## Mitochondria-enriched fractions from intestinal organoids of wild-type, Nrf2-knockout and Keap1-knockdown mice

Intestinal organoids were grown from crypts of C57BL/6 mice of three genotypes, and mitochondria-enriched fractions were prepared from early-passage cultures. Nrf2 is a transcription factor controlling antioxidant, glutathione and drug-metabolizing genes, and Keap1 is its main negative regulator. Nrf2-knockout mice lack this pathway, while Keap1-knockdown mice carry a hypomorphic Keap1 allele that leaves Nrf2 constitutively more active. The enrichment is crude, so ER and cytosolic proteins are also present.

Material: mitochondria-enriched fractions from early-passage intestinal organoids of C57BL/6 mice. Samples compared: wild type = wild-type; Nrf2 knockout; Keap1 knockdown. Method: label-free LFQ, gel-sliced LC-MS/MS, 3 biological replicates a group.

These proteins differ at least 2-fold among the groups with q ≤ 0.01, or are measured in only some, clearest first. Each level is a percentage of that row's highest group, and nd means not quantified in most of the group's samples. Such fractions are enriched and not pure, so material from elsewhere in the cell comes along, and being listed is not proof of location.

  Carboxylesterase 1F (Ces1f) | wild type = 78, Nrf2 knockout = <1, Keap1 knockdown = 100
  Carbonyl reductase [NADPH] 3 (Cbr3) | wild type = 23, Nrf2 knockout = 1, Keap1 knockdown = 100
  Glutathione S-transferase Mu 1 (Gstm1) | wild type = 28, Nrf2 knockout = 3, Keap1 knockdown = 100
  Prostaglandin reductase 1 (Ptgr1) | wild type = 9, Nrf2 knockout = 15, Keap1 knockdown = 100
  Lithostathine-1 (Reg1) | wild type = 40, Nrf2 knockout = 100, Keap1 knockdown = 7
  Glutathione S-transferase Mu 3 (Gstm3) | wild type = 49, Nrf2 knockout = 9, Keap1 knockdown = 100
  UDP-glucose 6-dehydrogenase (Ugdh) | wild type = 53, Nrf2 knockout = 12, Keap1 knockdown = 100
  ATP-binding cassette sub-family C member 3 (Abcc3) | wild type = 70, Nrf2 knockout = 11, Keap1 knockdown = 100
  Glutamate--cysteine ligase regulatory subunit (Gclm) | wild type = 20, Nrf2 knockout = 13, Keap1 knockdown = 100
  GDH/6PGL endoplasmic bifunctional protein (H6pd) | wild type = 40, Nrf2 knockout = 9, Keap1 knockdown = 100
  Glucose-6-phosphate 1-dehydrogenase X (G6pdx) | wild type = 36, Nrf2 knockout = 14, Keap1 knockdown = 100
  ERO1-like protein alpha (Ero1a) | wild type = 61, Nrf2 knockout = 13, Keap1 knockdown = 100
  Carbonyl reductase [NADPH] 1 (Cbr1) | wild type = 53, Nrf2 knockout = 16, Keap1 knockdown = 100
  Aldose reductase-related protein 2 (Akr1b8) | wild type = 13, Nrf2 knockout = nd, Keap1 knockdown = 100
  Neutral amino acid transporter A (Slc1a4) | wild type = 32, Nrf2 knockout = 13, Keap1 knockdown = 100
  Hexokinase-1 (Hk1) | wild type = 40, Nrf2 knockout = 14, Keap1 knockdown = 100
  UDP-glucuronosyltransferase (Ugt2b35) | wild type = 46, Nrf2 knockout = 21, Keap1 knockdown = 100
  Glutathione reductase, mitochondrial (Gsr) | wild type = 34, Nrf2 knockout = 24, Keap1 knockdown = 100
  Chloride channel accessory 3B (Clca3b) | wild type = 22, Nrf2 knockout = 21, Keap1 knockdown = 100
  Oxidoreductase HTATIP2 (Htatip2) | wild type = 42, Nrf2 knockout = 26, Keap1 knockdown = 100
  Glutathione peroxidase (Gpx2) | wild type = 43, Nrf2 knockout = 23, Keap1 knockdown = 100
  Ectonucleoside triphosphate diphosphohydrolase 5 (Entpd5) | wild type = 39, Nrf2 knockout = 25, Keap1 knockdown = 100
  Peroxisomal acyl-coenzyme A oxidase 2 (Acox2) | wild type = 46, Nrf2 knockout = nd, Keap1 knockdown = 100
  Glutathione S-transferase A3 (Gsta3) | wild type = 46, Nrf2 knockout = nd, Keap1 knockdown = 100

The proteins that vary are mostly Nrf2 targets, and most are highest in Keap1-knockdown organoids and lowest in Nrf2 knockouts. They span glutathione synthesis and recycling (Gclm, Gsr, Gpx2, Gstm1, Gstm3, Gsta3), NADPH supply (G6pdx, H6pd) and drug metabolism (Ces1f, Cbr1, Cbr3, Ugt2b35, Abcc3). Akr1b8, Gsta3 and Acox2 were not detected in the Nrf2 knockouts, while the secreted protein Reg1 runs against this pattern and is highest in them, which may reflect differences in epithelial cell make-up between organoid lines.